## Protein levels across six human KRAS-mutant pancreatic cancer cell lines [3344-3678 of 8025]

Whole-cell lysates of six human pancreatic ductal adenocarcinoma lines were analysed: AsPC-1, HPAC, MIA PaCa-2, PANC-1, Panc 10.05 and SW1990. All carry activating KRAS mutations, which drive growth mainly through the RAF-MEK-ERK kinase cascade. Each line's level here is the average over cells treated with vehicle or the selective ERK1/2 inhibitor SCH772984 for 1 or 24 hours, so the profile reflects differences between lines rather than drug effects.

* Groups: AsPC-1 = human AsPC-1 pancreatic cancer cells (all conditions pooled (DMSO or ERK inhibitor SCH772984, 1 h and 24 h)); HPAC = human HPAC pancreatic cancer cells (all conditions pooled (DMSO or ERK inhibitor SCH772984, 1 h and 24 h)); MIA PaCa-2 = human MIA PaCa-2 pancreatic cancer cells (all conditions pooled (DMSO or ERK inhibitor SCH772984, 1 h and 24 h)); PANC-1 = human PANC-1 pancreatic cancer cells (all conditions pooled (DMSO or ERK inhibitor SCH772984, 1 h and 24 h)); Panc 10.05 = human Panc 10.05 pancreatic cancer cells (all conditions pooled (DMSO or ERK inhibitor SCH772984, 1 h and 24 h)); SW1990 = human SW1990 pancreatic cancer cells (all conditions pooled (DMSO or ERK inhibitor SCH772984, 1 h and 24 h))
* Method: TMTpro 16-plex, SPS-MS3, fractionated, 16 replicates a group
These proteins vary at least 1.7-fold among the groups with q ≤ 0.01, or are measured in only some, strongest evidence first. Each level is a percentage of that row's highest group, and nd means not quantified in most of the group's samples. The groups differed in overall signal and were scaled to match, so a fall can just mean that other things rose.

Gene	AsPC-1	HPAC	MIA PaCa-2	PANC-1	Panc 10.05	SW1990
PCCA	100	55	45	29	13	78
UQCC6	37	42	13	100	38	57
SSH3	100	73	13	26	18	90
KIAA1671	22	50	13	26	19	100
S100A16	20	57	18	13	100	23
ARIH2	100	52	89	41	53	13
PIAS4	nd	nd	100	25	62	13
PDLIM7	50	35	23	13	54	100
S100A14	13	100	nd	nd	33	60
EXOSC8	74	13	60	57	100	80
TRIM33	21	100	29	22	95	13
KLHDC2	34	13	100	62	64	23
RAB3A	100	nd	13	23	nd	47
WDR59	76	13	100	16	58	44
ETFA	59	43	59	13	100	18
CROCC	28	52	69	13	100	40
POLRMT	16	13	17	22	80	100
RABEP2	50	17	36	100	13	29
PPP2CB	44	27	29	13	17	100
PDCD4	30	63	35	8	100	23
ZCRB1	53	42	100	70	13	24
PIN1	100	13	48	40	23	34
LPCAT4	100	64	17	13	26	15
TNFRSF1A	13	99	100	nd	26	51
PCNT	60	26	100	17	13	25
NLE1	13	100	53	29	25	31
ELP3	100	38	78	14	38	13
UBL5	73	62	32	13	30	100
MMADHC	26	13	45	100	98	74
DERA	73	64	42	13	100	73
GCDH	100	56	61	13	74	70
PRKCD	100	54	19	13	19	29
CTSD	19	100	13	49	30	31
CEP192	37	13	88	31	100	17
KRT18	60	76	19	44	100	13
FGFR1OP2	36	69	13	37	100	32
SLC30A1	100	13	46	26	16	83
WAC	85	67	78	45	13	100
RAB25	nd	81	nd	nd	100	13
SERINC1	65	47	30	100	42	13
C5orf22	13	100	81	80	23	15
SEC13	53	27	18	22	13	100
IGFBP5	8	16	nd	nd	5	100
DST	50	13	60	32	100	63
ALDH1A3	100	81	25	19	13	78
ANKRD54	13	61	100	64	43	81
EPCAM	100	82	nd	13	84	15
NCK2	46	59	13	42	73	100
SAP30L	nd	100	13	nd	38	34
GALK2	100	13	55	24	48	24
CCDC12	100	36	29	14	15	13
NDUFV3	100	32	33	21	13	21
NSMCE4A	13	79	45	34	100	64
DERPC	35	59	13	67	100	39
DCAF6	26	100	94	41	13	30
FANCL	nd	nd	56	nd	100	13
GPALPP1	75	58	99	71	14	100
KIF20A	13	48	100	55	27	27
DMXL1	14	37	96	100	49	57
POLR3B	100	nd	22	14	39	19
WEE1	nd	24	14	23	71	100
ALDH3A2	72	100	33	23	23	14
FKBP3	21	40	46	14	45	100
ECE1	76	95	100	92	14	39
SETX	14	68	100	91	22	26
ABTB2	56	nd	14	100	nd	90
SAP130	100	67	14	62	64	47
WDFY3	59	14	21	97	nd	100
SRXN1	100	46	45	53	14	41
TXLNG	14	23	100	40	55	78
NFKBIL1	nd	nd	nd	nd	14	100
TRIM11	22	14	58	15	38	100
C15orf40	96	14	20	39	100	nd
NOP10	14	81	34	21	100	26
IBA57	37	29	100	17	30	14
TEAD3	nd	14	41	39	100	54
GGA2	100	14	77	73	89	47
POLE	24	14	100	76	83	30
PAIP2	31	74	32	15	100	14
ANO1	44	100	nd	14	nd	70
ABHD16A	51	14	19	36	34	100
SMARCB1	32	68	14	97	21	100
RAC2	nd	14	nd	nd	35	100
AKAP1	62	100	74	88	14	63
NECAP1	29	94	17	14	52	100
MTO1	91	41	100	75	73	14
RASSF5	nd	14	nd	nd	100	22
CCNYL1	100	50	nd	32	30	14
ARHGAP17	71	14	40	100	48	34
GPRC5A	66	76	25	14	100	43
MAP3K20	100	60	52	100	57	14
MCRIP2	33	14	100	63	25	32
MTMR3	22	100	14	23	19	50
FOXP4	24	nd	14	nd	100	95
WWC2	14	31	nd	37	100	67
BAP1	31	37	100	76	14	63
SLC35F6	25	14	100	26	21	48
TMEM161A	22	nd	100	nd	nd	13
PLPBP	49	39	100	14	45	84
QSER1	14	18	100	65	28	58
VMA12	28	14	14	100	45	60
SH3BGRL3	54	100	14	47	23	81
PPFIBP1	100	14	42	60	27	59
PGRMC1	32	35	20	14	19	100
ZNF687	74	14	68	100	89	42
ZNF420/ZNF404	nd	19	32	47	100	14
BLZF1	14	nd	nd	nd	100	67
CALM3/CALM2/CALM1	27	22	17	14	100	41
ABAT	9	nd	100	nd	8	nd
NF2	14	19	100	87	28	74
RPL35A	29	14	36	27	100	14
BCAP29	100	68	14	77	32	47
QPCTL	42	nd	64	23	100	14
LZTFL1	28	100	14	36	21	45
CNDP2	58	94	48	100	47	14
SFN	89	92	14	68	96	100
AIRIM	nd	31	24	100	14	32
XIAP	100	42	21	65	58	14
CD274	nd	19	nd	nd	100	13
HMGA1	64	100	44	25	70	14
IL18	100	22	nd	40	14	50
DNMBP	14	25	45	100	65	82
PIP4K2C	48	100	14	56	67	53
SNRPD1	22	100	57	21	14	34
PBX2	nd	75	100	14	52	72
JUND	100	76	22	17	67	14
SNTB1	nd	11	nd	nd	100	nd
ANXA2/ANXA2P2	61	55	14	50	100	89
TRAF3	63	30	92	14	46	100
LRRC8B	nd	nd	nd	14	100	nd
CARHSP1	100	81	73	15	95	14
PTPN2	14	50	49	60	100	45
SSBP1	100	41	30	41	87	14
SRGAP1	76	53	100	76	14	57
FAM161B	24	19	100	14	nd	43
TARDBP	32	100	26	14	16	51
AVL9	100	34	14	30	42	19
NSMCE1	15	20	100	43	70	14
PCK2	53	19	63	42	14	100
RGS19	66	21	14	100	nd	82
DYM	nd	33	100	nd	14	28
NOL12	14	27	36	100	38	30
PRDX6	36	31	59	14	47	100
GDPGP1	42	26	17	100	14	15
PTCD1	20	50	28	100	75	14
RRP9	98	56	100	45	14	96
CASP7	14	64	25	42	100	20
TPM2	20	14	27	62	21	100
PPIL1	44	14	37	36	100	64
FLNA	15	23	14	17	31	100
FLVCR1	18	14	100	46	19	39
RAB29	14	78	42	37	100	47
SMAD5	14	39	49	100	72	37
TIMM13	100	34	67	32	54	14
TEFM	14	74	42	71	42	100
EPHX1	100	48	22	22	14	31
WARS1	20	30	100	22	14	94
MAZ	18	nd	11	100	nd	12
CAMK2G	31	100	14	60	59	24
PLBD2	100	41	50	52	44	14
ARHGEF11	53	18	62	100	14	30
HACL1	63	60	100	63	58	14
SRP9	100	24	75	18	83	14
OSGEPL1	79	100	14	15	41	15
TPMT	100	19	19	33	14	27
CREG1	100	nd	14	31	60	30
VAMP7	92	100	61	75	14	32
CIAO3	14	nd	100	42	55	31
FRY	nd	100	nd	nd	nd	13
NUP42	42	35	100	14	94	34
C3	19	nd	nd	14	71	100
TXN2	65	100	20	27	14	54
TTC14	79	14	100	64	45	28
ZNF703	58	100	nd	nd	nd	12
ZMYM3	35	14	100	31	16	22
ADD1	100	88	16	42	50	14
MRPL41	100	90	38	95	44	14
UBE2R2	100	54	55	57	66	14
SLC7A5	48	16	14	20	20	100
CSRP2	nd	66	14	37	33	100
DHX37	35	19	50	100	14	27
DDX19B	47	100	75	14	24	30
DNTTIP1	100	20	14	52	24	27
NEDD1	28	36	27	14	100	14
ALDH16A1	86	53	100	14	76	74
ABHD11	100	71	44	14	95	26
AKR1B1	nd	100	14	17	16	54
ARL14EP	14	39	100	65	34	22
CAPN1	72	67	14	23	100	42
PAXX	78	100	14	35	45	44
CIC	15	28	17	14	100	23
MDN1	17	36	100	46	14	22
HYCC2	100	14	73	nd	nd	26
ATOX1	14	29	28	48	31	100
MKKS	14	17	20	19	100	73
PDK1	91	100	31	nd	nd	14
TMEM14C	25	14	42	34	100	14
TMEM115	71	55	100	74	14	97
MRNIP	14	nd	nd	84	nd	100
DDX39A	19	19	18	14	100	23
FNBP1	32	14	97	100	63	46
HMCES	14	22	100	45	19	42
LYRM7	32	14	100	nd	46	nd
PLEKHH2	75	29	46	52	14	100
QKI	78	42	63	100	14	61
BCL7A	25	98	47	100	14	29
ARF4	100	79	15	14	17	21
NDUFC2/NDUFC2-KCTD14	52	27	28	14	35	100
MYC	10	100	88	22	nd	77
PNKP	14	100	39	19	30	36
MCRS1	59	35	44	19	100	14
TBC1D9	14	27	nd	16	23	100
CELSR3	100	nd	nd	nd	nd	9
SDHB	14	100	56	32	40	46
ANKZF1	100	14	77	nd	24	63
SDSL	51	nd	63	14	100	37
COMMD1	17	73	62	100	14	17
MIEN1	14	100	92	71	40	83
GCHFR	100	nd	nd	12	nd	nd
TAGLN2	42	100	56	35	14	71
FAM111A	100	78	14	17	51	94
KNL1	100	14	75	48	58	33
MYRF	100	nd	nd	nd	nd	13
ZNF316	14	74	100	33	25	91
SLC16A3	24	38	14	100	39	99
ARK2N	27	100	89	40	14	32
LRCH3	14	30	100	86	75	45
CBL	32	14	30	100	59	16
CPNE7	nd	20	100	55	50	14
CHCHD5	100	14	28	24	28	19
C11orf68	16	14	18	36	100	33
FHL2	16	39	20	100	14	17
TTPAL	14	55	97	57	73	100
FAM210A	91	53	77	14	25	100
ZMYND11	19	31	45	15	100	74
COX5B	36	15	15	19	22	100
FBXL18	15	46	18	32	100	49
CD40	nd	nd	nd	15	nd	100
MYL6	15	100	56	59	26	38
UBL7	41	78	41	100	24	15
FAM111B	30	39	22	15	100	15
JCAD	nd	100	nd	43	33	15
ACTG1	40	100	15	51	29	70
STX16	100	15	68	15	44	78
DHX57	15	24	45	35	100	27
CAMK1D	15	100	94	nd	68	nd
GIGYF1	24	15	26	16	100	36
AGAP2	15	33	nd	nd	100	nd
TMEM168	83	91	31	nd	100	15
USP11	15	17	100	43	24	37
CDT1	nd	nd	8	nd	100	16
ZFAND3	56	15	15	16	100	81
NDUFA12	100	81	57	79	15	81
INTS10	57	49	100	34	15	18
CRTC2	19	100	21	15	43	28
JMJD6	68	62	92	100	39	15
NPHP3	98	nd	16	100	nd	15
TMEM161B	15	nd	nd	nd	32	100
EBP	25	100	49	15	52	nd
BRAT1	15	21	100	21	20	15
IQSEC1	23	57	95	100	15	77
ERI3	30	60	69	100	15	33
GALNS	100	16	78	56	15	19
FDFT1	21	100	9	13	42	32
PIAS1	nd	15	76	61	100	35
ZNF428	42	52	79	84	15	100
DDX51	100	29	46	20	15	19
FKRP	nd	25	71	15	100	60
PSMB10	19	56	44	15	73	100
MAFG	39	48	15	74	27	100
PDE4DIP	100	44	15	35	86	68
CDK16	15	25	90	65	69	100
FBXO42	29	15	100	nd	nd	71
CDC37	27	15	21	18	16	100
TBC1D22A	50	84	53	100	15	54
CMAS	51	97	100	15	41	65
TRMT11	34	48	60	100	41	15
B3GNT9	37	nd	15	nd	100	nd
POGK	48	41	63	100	15	50
TNRC6A	15	nd	79	83	20	100
DNAJC17	27	19	40	100	15	19
STX10	67	15	81	49	45	100
CNOT6	nd	72	15	100	71	32
ARV1	26	15	100	22	17	15
ZNF252P-AS1	15	29	100	94	58	17
OSBPL3	72	52	15	17	46	100
DKK1	63	86	15	100	77	34
PEX5	15	58	51	29	100	18
SHKBP1	50	61	37	15	52	100
MFSD10	40	93	15	16	100	40
MYO6	51	86	18	82	100	15
AACS	65	15	100	25	47	87
CCDC174	45	100	33	36	nd	15
TOP3B	31	15	100	23	28	48
NHP2	49	48	16	15	16	100
AP3M1	100	45	15	39	47	24
COBL	30	15	nd	nd	100	nd
NPRL3	60	15	18	100	nd	38
SYNE2	19	100	35	61	20	15
NDUFB3	15	100	59	38	24	22
C4orf33	100	15	nd	nd	34	nd
HS1BP3	93	36	44	100	80	15
SEC22A	nd	36	nd	61	100	15
BMI1	15	39	57	100	22	36
BUD31	100	24	44	15	36	33
PWWP2A	30	100	29	15	71	44
NCSTN	87	90	100	58	54	15
AP4B1	31	15	37	60	100	30
SYNJ2	43	30	15	100	49	35
NUDT5	100	36	44	15	48	77
SPATS2	21	29	15	34	22	100
METTL9	15	nd	100	46	nd	15
MCOLN1	nd	100	8	nd	nd	nd
CCDC150	98	15	20	91	100	nd
TARS3	15	nd	41	74	100	nd
YIPF5	68	80	15	59	91	100
ANAPC16	29	21	25	15	100	46
DVL2	39	47	22	100	15	62
ITSN1	35	19	100	25	15	99
SELENOT	20	44	15	57	100	61
CYP20A1	90	56	32	100	45	15
RMDN3	37	33	32	22	100	15
TRIOBP	100	99	15	33	31	57
NUBP1	100	24	15	16	57	54
PTP4A2	26	100	15	59	17	54
KIF1C	100	63	42	35	40	15
CCDC85C	15	23	49	25	26	100
PKP3	93	93	34	15	100	84
ANO6	100	39	15	21	31	24
L3MBTL3	15	22	100	nd	16	81
POLR3A	86	15	68	76	100	85
MIS12	100	41	32	64	15	32
RAI1	15	57	36	100	27	27
KCTD3	100	30	40	30	15	44
GLRX2	45	15	30	35	57	100